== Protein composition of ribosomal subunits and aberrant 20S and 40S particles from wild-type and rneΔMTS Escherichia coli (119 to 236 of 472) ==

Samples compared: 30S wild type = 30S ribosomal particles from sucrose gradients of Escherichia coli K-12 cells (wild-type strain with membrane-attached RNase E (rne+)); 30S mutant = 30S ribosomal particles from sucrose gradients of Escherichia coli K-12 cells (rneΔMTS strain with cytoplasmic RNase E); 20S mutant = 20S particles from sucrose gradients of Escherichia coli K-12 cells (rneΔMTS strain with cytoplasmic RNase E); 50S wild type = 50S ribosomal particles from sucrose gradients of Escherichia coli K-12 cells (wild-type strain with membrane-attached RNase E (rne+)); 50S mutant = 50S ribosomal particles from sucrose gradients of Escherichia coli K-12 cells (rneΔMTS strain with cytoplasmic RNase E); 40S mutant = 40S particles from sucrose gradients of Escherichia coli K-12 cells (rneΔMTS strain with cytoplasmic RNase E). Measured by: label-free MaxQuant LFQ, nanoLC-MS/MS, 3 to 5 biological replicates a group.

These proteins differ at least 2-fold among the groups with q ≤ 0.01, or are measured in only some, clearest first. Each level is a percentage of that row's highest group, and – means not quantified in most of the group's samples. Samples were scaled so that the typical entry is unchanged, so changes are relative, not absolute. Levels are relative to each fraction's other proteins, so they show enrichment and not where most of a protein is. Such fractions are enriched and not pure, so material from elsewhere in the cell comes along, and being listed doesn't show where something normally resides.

• ylaC, Inner membrane protein YlaC [P0AAS0] [30S wild type = 56, 30S mutant = 33, 20S mutant = 16, 50S wild type = 100, 50S mutant = 42, 40S mutant = 44]
• cydA, Cytochrome bd-I ubiquinol oxidase subunit 1 [P0ABJ9] [30S wild type = 27, 30S mutant = 33, 20S mutant = 16, 50S wild type = 100, 50S mutant = 93, 40S mutant = 71]
• yajQ, Nucleotide-binding protein YajQ [P0A8E7] [30S wild type = 67, 30S mutant = 47, 20S mutant = 100, 50S wild type = 18, 50S mutant = 15, 40S mutant = 27]
• ddlA, D-alanine--D-alanine ligase A [P0A6J8] [30S wild type = 52, 30S mutant = 70, 20S mutant = 100, 50S wild type = 17, 50S mutant = 14, 40S mutant = 26]
• tsf, Elongation factor Ts [P0A6P1] [30S wild type = 100, 30S mutant = 48, 20S mutant = 65, 50S wild type = 23, 50S mutant = 14, 40S mutant = 32]
• mipA, MltA-interacting protein [P0A908] [30S wild type = 8, 30S mutant = –, 20S mutant = –, 50S wild type = 100, 50S mutant = 34, 40S mutant = 16]
• yciC, UPF0259 membrane protein YciC [P21365] [30S wild type = 37, 30S mutant = 37, 20S mutant = 13, 50S wild type = 100, 50S mutant = 87, 40S mutant = 40]
• xseA, Exodeoxyribonuclease 7 large subunit [P04994] [30S wild type = 18, 30S mutant = 14, 20S mutant = 9, 50S wild type = 100, 50S mutant = 26, 40S mutant = 15]
• csdA, Cysteine desulfurase CsdA [Q46925] [30S wild type = 100, 30S mutant = 75, 20S mutant = 11, 50S wild type = 22, 50S mutant = 39, 40S mutant = 18]
• atpB, ATP synthase subunit a [P0AB98] [30S wild type = 14, 30S mutant = 24, 20S mutant = 9, 50S wild type = 32, 50S mutant = 100, 40S mutant = 66]
• groEL, Chaperonin GroEL [P0A6F5] [30S wild type = 49, 30S mutant = 63, 20S mutant = 100, 50S wild type = 16, 50S mutant = 23, 40S mutant = 33]
• atpH, ATP synthase subunit delta [P0ABA4] [30S wild type = 31, 30S mutant = 40, 20S mutant = 20, 50S wild type = 75, 50S mutant = 100, 40S mutant = 64]
• mgtA, Magnesium-transporting ATPase, P-type 1 [P0ABB8] [30S wild type = 39, 30S mutant = 28, 20S mutant = 15, 50S wild type = 100, 50S mutant = 58, 40S mutant = 41]
• tyrA, T-protein [P07023] [30S wild type = 20, 30S mutant = 100, 20S mutant = 13, 50S wild type = 50, 50S mutant = 24, 40S mutant = 12]
• sdhA, Succinate dehydrogenase flavoprotein subunit [P0AC41] [30S wild type = 18, 30S mutant = 27, 20S mutant = 17, 50S wild type = 96, 50S mutant = 100, 40S mutant = 65]
• rpsH, Small ribosomal subunit protein uS8 [P0A7W7] [30S wild type = 66, 30S mutant = 100, 20S mutant = 14, 50S wild type = 32, 50S mutant = 34, 40S mutant = 29]
• proX, Glycine betaine/proline betaine-binding periplasmic protein [P0AFM2] [30S wild type = 82, 30S mutant = 30, 20S mutant = 100, 50S wild type = 18, 50S mutant = 12, 40S mutant = 18]
• degS, Serine endoprotease DegS [P0AEE3] [30S wild type = 37, 30S mutant = 36, 20S mutant = 20, 50S wild type = 100, 50S mutant = 95, 40S mutant = 68]
• uspF, Universal stress protein F [P37903] [30S wild type = 100, 30S mutant = –, 20S mutant = 91, 50S wild type = 21, 50S mutant = –, 40S mutant = 12]
• ychF, Ribosome-binding ATPase YchF [P0ABU2] [30S wild type = 96, 30S mutant = 44, 20S mutant = 100, 50S wild type = 32, 50S mutant = 20, 40S mutant = 47]
• hxpB, Hexitol phosphatase B [P77247] [30S wild type = 15, 30S mutant = 6, 20S mutant = 23, 50S wild type = 100, 50S mutant = 28, 40S mutant = 15]
• atpD, ATP synthase subunit beta [P0ABB4] [30S wild type = 23, 30S mutant = 41, 20S mutant = 19, 50S wild type = 76, 50S mutant = 100, 40S mutant = 67]
• cysS, Cysteine--tRNA ligase [P21888] [30S wild type = 80, 30S mutant = 72, 20S mutant = 100, 50S wild type = 38, 50S mutant = 24, 40S mutant = 41]
• secY, Protein translocase subunit SecY [P0AGA2] [30S wild type = 42, 30S mutant = 14, 20S mutant = 13, 50S wild type = 100, 50S mutant = 36, 40S mutant = 37]
• yoaE, UPF0053 inner membrane protein YoaE [P0AEC0] [30S wild type = 37, 30S mutant = 56, 20S mutant = 17, 50S wild type = 75, 50S mutant = 100, 40S mutant = 63]
• ribE, 6,7-dimethyl-8-ribityllumazine synthase [P61714] [30S wild type = 82, 30S mutant = 89, 20S mutant = 100, 50S wild type = –, 50S mutant = 23, 40S mutant = 17]
• potC, Spermidine/putrescine transport system permease protein PotC [P0AFK6] [30S wild type = –, 30S mutant = –, 20S mutant = 19, 50S wild type = 100, 50S mutant = 87, 40S mutant = 75]
• tktA, Transketolase 1 [P27302] [30S wild type = 48, 30S mutant = 60, 20S mutant = 100, 50S wild type = 21, 50S mutant = 25, 40S mutant = 47]
• surA, Chaperone SurA [P0ABZ6] [30S wild type = 36, 30S mutant = 44, 20S mutant = 100, 50S wild type = 14, 50S mutant = 23, 40S mutant = 37]
• tnaA, Tryptophanase [P0A853] [30S wild type = 56, 30S mutant = 97, 20S mutant = 100, 50S wild type = 23, 50S mutant = 24, 40S mutant = 58]
• gmhA, Phosphoheptose isomerase [P63224] [30S wild type = 54, 30S mutant = 52, 20S mutant = 100, 50S wild type = 15, 50S mutant = 18, 40S mutant = 30]
• pssA, CDP-diacylglycerol--serine O-phosphatidyltransferase PssA [P23830] [30S wild type = 56, 30S mutant = 52, 20S mutant = 24, 50S wild type = 89, 50S mutant = 91, 40S mutant = 100]
• gltA, Citrate synthase [P0ABH7] [30S wild type = 46, 30S mutant = 100, 20S mutant = 94, 50S wild type = 19, 50S mutant = 35, 40S mutant = 62]
• rpsD, Small ribosomal subunit protein uS4 [P0A7V8] [30S wild type = 78, 30S mutant = 100, 20S mutant = 19, 50S wild type = 35, 50S mutant = 51, 40S mutant = 34]
• frmA, S-(hydroxymethyl)glutathione dehydrogenase [P25437] [30S wild type = 40, 30S mutant = 58, 20S mutant = 100, 50S wild type = 21, 50S mutant = 14, 40S mutant = 35]
• asnS, Asparagine--tRNA ligase [P0A8M0] [30S wild type = 38, 30S mutant = 88, 20S mutant = 100, 50S wild type = 21, 50S mutant = 26, 40S mutant = 50]
• fimC, Chaperone protein FimC [P31697] [30S wild type = 19, 30S mutant = 27, 20S mutant = 22, 50S wild type = 94, 50S mutant = 100, 40S mutant = 30]
• glnA, Glutamine synthetase [P0A9C5] [30S wild type = 45, 30S mutant = 48, 20S mutant = 100, 50S wild type = 23, 50S mutant = 23, 40S mutant = 29]
• atpG, ATP synthase gamma chain [P0ABA6] [30S wild type = 27, 30S mutant = 40, 20S mutant = 22, 50S wild type = 83, 50S mutant = 100, 40S mutant = 64]
• rpsO, Small ribosomal subunit protein uS15 [P0ADZ4] [30S wild type = 63, 30S mutant = 100, 20S mutant = 16, 50S wild type = 21, 50S mutant = 33, 40S mutant = 33]
• proV, Glycine betaine/proline betaine transport system ATP-binding protein ProV [P14175] [30S wild type = 46, 30S mutant = 41, 20S mutant = 24, 50S wild type = 100, 50S mutant = 82, 40S mutant = 58]
• fabA, 3-hydroxydecanoyl-[acyl-carrier-protein] dehydratase [P0A6Q3] [30S wild type = 51, 30S mutant = 79, 20S mutant = 100, 50S wild type = 21, 50S mutant = 27, 40S mutant = 50]
• tamB, Translocation and assembly module subunit TamB [P39321] [30S wild type = 14, 30S mutant = 11, 20S mutant = 22, 50S wild type = 100, 50S mutant = 33, 40S mutant = 29]
• bamA, Outer membrane protein assembly factor BamA [P0A940] [30S wild type = 22, 30S mutant = 26, 20S mutant = 22, 50S wild type = 100, 50S mutant = 64, 40S mutant = 44]
• fabH, Beta-ketoacyl-[acyl-carrier-protein] synthase III [P0A6R0] [30S wild type = 52, 30S mutant = 43, 20S mutant = 100, 50S wild type = 16, 50S mutant = 19, 40S mutant = 22]
• cydB, Cytochrome bd-I ubiquinol oxidase subunit 2 [P0ABK2] [30S wild type = 22, 30S mutant = 19, 20S mutant = 13, 50S wild type = 100, 50S mutant = 67, 40S mutant = 41]
• rpsQ, Small ribosomal subunit protein uS17 [P0AG63] [30S wild type = 91, 30S mutant = 100, 20S mutant = 17, 50S wild type = 22, 50S mutant = 46, 40S mutant = 30]
• glnP, Glutamine transport system permease protein GlnP [P0AEQ6] [30S wild type = 42, 30S mutant = 97, 20S mutant = 19, 50S wild type = 100, 50S mutant = 93, 40S mutant = 69]
• fabI, Enoyl-[acyl-carrier-protein] reductase [NADH] FabI [P0AEK4] [30S wild type = 78, 30S mutant = 92, 20S mutant = 100, 50S wild type = 22, 50S mutant = 27, 40S mutant = 36]
• aceA, Isocitrate lyase [P0A9G6] [30S wild type = 48, 30S mutant = 98, 20S mutant = 100, 50S wild type = 21, 50S mutant = 29, 40S mutant = 67]
• iscS, Cysteine desulfurase IscS [P0A6B7] [30S wild type = 63, 30S mutant = 83, 20S mutant = 100, 50S wild type = 28, 50S mutant = 25, 40S mutant = 49]
• ybeD, UPF0250 protein YbeD [P0A8J4] [30S wild type = 55, 30S mutant = 28, 20S mutant = 100, 50S wild type = 19, 50S mutant = 17, 40S mutant = 13]
• truB, tRNA pseudouridine synthase B [P60340] [30S wild type = 11, 30S mutant = 14, 20S mutant = 13, 50S wild type = 100, 50S mutant = 50, 40S mutant = 14]
• aspA, Aspartate ammonia-lyase [P0AC38] [30S wild type = 36, 30S mutant = 49, 20S mutant = 100, 50S wild type = 13, 50S mutant = 45, 40S mutant = 55]
• dnaN, Beta sliding clamp [P0A988] [30S wild type = 53, 30S mutant = 65, 20S mutant = 100, 50S wild type = 33, 50S mutant = 17, 40S mutant = 54]
• nuoB, NADH-quinone oxidoreductase subunit B [P0AFC7] [30S wild type = 19, 30S mutant = 35, 20S mutant = 27, 50S wild type = 100, 50S mutant = 81, 40S mutant = 48]
• rpsL, Small ribosomal subunit protein uS12 [P0A7S3] [30S wild type = 95, 30S mutant = 100, 20S mutant = 16, 50S wild type = 54, 50S mutant = 68, 40S mutant = 31]
• rpsG, Small ribosomal subunit protein uS7 [P02359] [30S wild type = 89, 30S mutant = 100, 20S mutant = 16, 50S wild type = 25, 50S mutant = 52, 40S mutant = 27]
• ybhC, Putative acyl-CoA thioester hydrolase YbhC [P46130] [30S wild type = 39, 30S mutant = 34, 20S mutant = 21, 50S wild type = 100, 50S mutant = 83, 40S mutant = 67]
• gadB, Glutamate decarboxylase beta [P69910] [30S wild type = 74, 30S mutant = 100, 20S mutant = 89, 50S wild type = 22, 50S mutant = 28, 40S mutant = 61]
• rpsK, Small ribosomal subunit protein uS11 [P0A7R9] [30S wild type = 99, 30S mutant = 100, 20S mutant = 21, 50S wild type = 52, 50S mutant = 68, 40S mutant = 36]
• prfB, Peptide chain release factor RF2 [P07012] [30S wild type = 72, 30S mutant = 96, 20S mutant = 100, 50S wild type = 24, 50S mutant = 38, 40S mutant = 58]
• katE, Catalase HPII [P21179] [30S wild type = 59, 30S mutant = 92, 20S mutant = 100, 50S wild type = 24, 50S mutant = 38, 40S mutant = 74]
• groES, Co-chaperonin GroES [P0A6F9] [30S wild type = 46, 30S mutant = 23, 20S mutant = 100, 50S wild type = 26, 50S mutant = 17, 40S mutant = 25]
• mdtK, Multidrug resistance protein MdtK [P37340] [30S wild type = –, 30S mutant = 36, 20S mutant = 17, 50S wild type = 56, 50S mutant = 100, 40S mutant = 70]
• hdhA, 7alpha-hydroxysteroid dehydrogenase [P0AET8] [30S wild type = 38, 30S mutant = 39, 20S mutant = 100, 50S wild type = –, 50S mutant = 14, 40S mutant = 16]
• cydD, Glutathione/L-cysteine transport system ATP-binding/permease protein CydD [P29018] [30S wild type = 60, 30S mutant = 72, 20S mutant = 21, 50S wild type = 100, 50S mutant = 83, 40S mutant = 53]
• bamE, Outer membrane protein assembly factor BamE [P0A937] [30S wild type = 22, 30S mutant = 19, 20S mutant = 19, 50S wild type = 100, 50S mutant = 59, 40S mutant = 32]
• murJ, Lipid II flippase MurJ [P0AF16] [30S wild type = 28, 30S mutant = –, 20S mutant = 18, 50S wild type = 100, 50S mutant = 39, 40S mutant = 30]
• sdhB, Succinate dehydrogenase iron-sulfur subunit [P07014] [30S wild type = 29, 30S mutant = 36, 20S mutant = 18, 50S wild type = 84, 50S mutant = 100, 40S mutant = 67]
• tolA, Tol-Pal system protein TolA [P19934] [30S wild type = 52, 30S mutant = 17, 20S mutant = 26, 50S wild type = 72, 50S mutant = 100, 40S mutant = 66]
• gadA, Glutamate decarboxylase alpha [P69908] [30S wild type = 75, 30S mutant = 66, 20S mutant = 100, 50S wild type = 9, 50S mutant = 16, 40S mutant = 34]
• ykgG, Uncharacterized protein YkgG [P77433] [30S wild type = 100, 30S mutant = –, 20S mutant = 12, 50S wild type = 12, 50S mutant = 44, 40S mutant = –]
• atpA, ATP synthase subunit alpha [P0ABB0] [30S wild type = 22, 30S mutant = 46, 20S mutant = 25, 50S wild type = 80, 50S mutant = 100, 40S mutant = 72]
• yfiF, Uncharacterized tRNA/rRNA methyltransferase YfiF [P0AGJ5] [30S wild type = 64, 30S mutant = 100, 20S mutant = 78, 50S wild type = 17, 50S mutant = 20, 40S mutant = 29]
• bamB, Outer membrane protein assembly factor BamB [P77774] [30S wild type = 26, 30S mutant = 29, 20S mutant = 20, 50S wild type = 100, 50S mutant = 77, 40S mutant = 49]
• mlaD, Intermembrane phospholipid transport system binding protein MlaD [P64604] [30S wild type = 29, 30S mutant = 49, 20S mutant = 24, 50S wild type = 83, 50S mutant = 100, 40S mutant = 75]
• yojI, ABC transporter ATP-binding/permease protein YojI [P33941] [30S wild type = 39, 30S mutant = 61, 20S mutant = 19, 50S wild type = 94, 50S mutant = 73, 40S mutant = 100]
• potA, Spermidine/putrescine import ATP-binding protein PotA [P69874] [30S wild type = 46, 30S mutant = 49, 20S mutant = 25, 50S wild type = 100, 50S mutant = 77, 40S mutant = 64]
• lptB, Lipopolysaccharide export system ATP-binding protein LptB [P0A9V1] [30S wild type = 32, 30S mutant = 46, 20S mutant = 24, 50S wild type = 51, 50S mutant = 100, 40S mutant = 64]
• rpsR, Small ribosomal subunit protein bS18 [P0A7T7] [30S wild type = 54, 30S mutant = 100, 20S mutant = 14, 50S wild type = 29, 50S mutant = 37, 40S mutant = 37]
• kdsA, 2-dehydro-3-deoxyphosphooctonate aldolase [P0A715] [30S wild type = 72, 30S mutant = 69, 20S mutant = 100, 50S wild type = 29, 50S mutant = 25, 40S mutant = 40]
• glmS, Glutamine--fructose-6-phosphate aminotransferase [isomerizing] [P17169] [30S wild type = 64, 30S mutant = 91, 20S mutant = 100, 50S wild type = 28, 50S mutant = 30, 40S mutant = 59]
• typA, GTP-binding protein TypA/BipA [P32132] [30S wild type = 48, 30S mutant = 63, 20S mutant = 100, 50S wild type = 30, 50S mutant = 24, 40S mutant = 45]
• slp, Outer membrane protein Slp [P37194] [30S wild type = 41, 30S mutant = 20, 20S mutant = 14, 50S wild type = 100, 50S mutant = 50, 40S mutant = 37]
• pgi, Glucose-6-phosphate isomerase [P0A6T1] [30S wild type = 65, 30S mutant = 67, 20S mutant = 100, 50S wild type = 30, 50S mutant = 22, 40S mutant = 42]
• efp, Elongation factor P [P0A6N4] [30S wild type = 63, 30S mutant = 35, 20S mutant = 100, 50S wild type = 29, 50S mutant = 21, 40S mutant = 32]
• rpsT, Small ribosomal subunit protein bS20 [P0A7U7] [30S wild type = 100, 30S mutant = 44, 20S mutant = 15, 50S wild type = 12, 50S mutant = 25, 40S mutant = 29]
• fabB, 3-oxoacyl-[acyl-carrier-protein] synthase 1 [P0A953] [30S wild type = 55, 30S mutant = 66, 20S mutant = 100, 50S wild type = 31, 50S mutant = 26, 40S mutant = 36]
• ftnA, Bacterial non-heme ferritin [P0A998] [30S wild type = 61, 30S mutant = 59, 20S mutant = 100, 50S wild type = 11, 50S mutant = 21, 40S mutant = 30]
• metQ, D-methionine-binding lipoprotein MetQ [P28635] [30S wild type = 51, 30S mutant = 33, 20S mutant = 20, 50S wild type = 100, 50S mutant = 80, 40S mutant = 53]
• glnQ, Glutamine transport ATP-binding protein GlnQ [P10346] [30S wild type = 27, 30S mutant = 38, 20S mutant = 21, 50S wild type = 100, 50S mutant = 98, 40S mutant = 58]
• dsbA, Thiol:disulfide interchange protein DsbA [P0AEG4] [30S wild type = 88, 30S mutant = 100, 20S mutant = 89, 50S wild type = 22, 50S mutant = 22, 40S mutant = 39]
• yedD, Uncharacterized lipoprotein YedD [P31063] [30S wild type = 55, 30S mutant = 42, 20S mutant = 25, 50S wild type = 75, 50S mutant = 100, 40S mutant = 63]
• wrbA, NAD(P)H dehydrogenase (quinone) [P0A8G6] [30S wild type = 57, 30S mutant = 50, 20S mutant = 100, 50S wild type = 35, 50S mutant = 22, 40S mutant = 35]
• mlaF, Intermembrane phospholipid transport system ATP-binding protein MlaF [P63386] [30S wild type = 24, 30S mutant = 57, 20S mutant = 28, 50S wild type = 71, 50S mutant = 100, 40S mutant = 71]
• yaiI, UPF0178 protein YaiI [P0A8D3] [30S wild type = 31, 30S mutant = 56, 20S mutant = 22, 50S wild type = 71, 50S mutant = 69, 40S mutant = 100]
• gcd, Quinoprotein glucose dehydrogenase [P15877] [30S wild type = 43, 30S mutant = 27, 20S mutant = 21, 50S wild type = 100, 50S mutant = 88, 40S mutant = 57]
• aidB, Putative acyl-CoA dehydrogenase AidB [P33224] [30S wild type = 34, 30S mutant = 49, 20S mutant = 19, 50S wild type = 24, 50S mutant = 27, 40S mutant = 100]
• ahpF, Alkyl hydroperoxide reductase subunit F [P35340] [30S wild type = 70, 30S mutant = 68, 20S mutant = 100, 50S wild type = 31, 50S mutant = 25, 40S mutant = 37]
• sdhC, Succinate dehydrogenase cytochrome b556 subunit [P69054] [30S wild type = –, 30S mutant = 40, 20S mutant = 15, 50S wild type = –, 50S mutant = 61, 40S mutant = 100]
• mscK, Mechanosensitive channel MscK [P77338] [30S wild type = 52, 30S mutant = 62, 20S mutant = 24, 50S wild type = 100, 50S mutant = 97, 40S mutant = 69]
• folE, GTP cyclohydrolase 1 [P0A6T5] [30S wild type = 49, 30S mutant = 64, 20S mutant = 100, 50S wild type = 28, 50S mutant = 24, 40S mutant = 40]
• pnp, Polyribonucleotide nucleotidyltransferase [P05055] [30S wild type = 15, 30S mutant = 91, 20S mutant = 65, 50S wild type = 17, 50S mutant = 68, 40S mutant = 100]
• fbaB, Fructose-bisphosphate aldolase class 1 [P0A991] [30S wild type = 63, 30S mutant = 79, 20S mutant = 100, 50S wild type = 25, 50S mutant = 39, 40S mutant = 58]
• proS, Proline--tRNA ligase [P16659] [30S wild type = 68, 30S mutant = 78, 20S mutant = 100, 50S wild type = 27, 50S mutant = 32, 40S mutant = 57]
• hscA, Chaperone protein HscA [P0A6Z1] [30S wild type = 96, 30S mutant = 82, 20S mutant = 100, 50S wild type = 49, 50S mutant = 29, 40S mutant = 59]
• mlaC, Intermembrane phospholipid transport system binding protein MlaC [P0ADV7] [30S wild type = 56, 30S mutant = 34, 20S mutant = 100, 50S wild type = 21, 50S mutant = 22, 40S mutant = 36]
• hpf, Ribosome hibernation promoting factor [P0AFX0] [30S wild type = 24, 30S mutant = 49, 20S mutant = 25, 50S wild type = 32, 50S mutant = 96, 40S mutant = 100]
• secG, Protein-export membrane protein SecG [P0AG99] [30S wild type = 38, 30S mutant = 15, 20S mutant = 15, 50S wild type = 100, 50S mutant = 47, 40S mutant = 27]
• yahK, Aldehyde reductase YahK [P75691] [30S wild type = 64, 30S mutant = 60, 20S mutant = 100, 50S wild type = 31, 50S mutant = 29, 40S mutant = 41]
• tpiA, Triosephosphate isomerase [P0A858] [30S wild type = 73, 30S mutant = 88, 20S mutant = 100, 50S wild type = 30, 50S mutant = 25, 40S mutant = 51]
• lsrF, 3-hydroxy-5-phosphonooxypentane-2,4-dione thiolase [P76143] [30S wild type = 100, 30S mutant = –, 20S mutant = 98, 50S wild type = 19, 50S mutant = 34, 40S mutant = 50]
• guaB, Inosine-5'-monophosphate dehydrogenase [P0ADG7] [30S wild type = 88, 30S mutant = 92, 20S mutant = 100, 50S wild type = 27, 50S mutant = 39, 40S mutant = 52]
• rpsF, Small ribosomal subunit protein bS6 [C4ZR77] [30S wild type = 100, 30S mutant = 65, 20S mutant = 16, 50S wild type = 26, 50S mutant = 34, 40S mutant = 16]
• sodA, Superoxide dismutase [Mn] [P00448] [30S wild type = 85, 30S mutant = 61, 20S mutant = 100, 50S wild type = 39, 50S mutant = 24, 40S mutant = 58]
• tolR, Tol-Pal system protein TolR [P0ABV6] [30S wild type = 41, 30S mutant = 42, 20S mutant = 23, 50S wild type = 82, 50S mutant = 100, 40S mutant = 55]
• pyrH, Uridylate kinase [P0A7E9] [30S wild type = 100, 30S mutant = 55, 20S mutant = 88, 50S wild type = 25, 50S mutant = 33, 40S mutant = 42]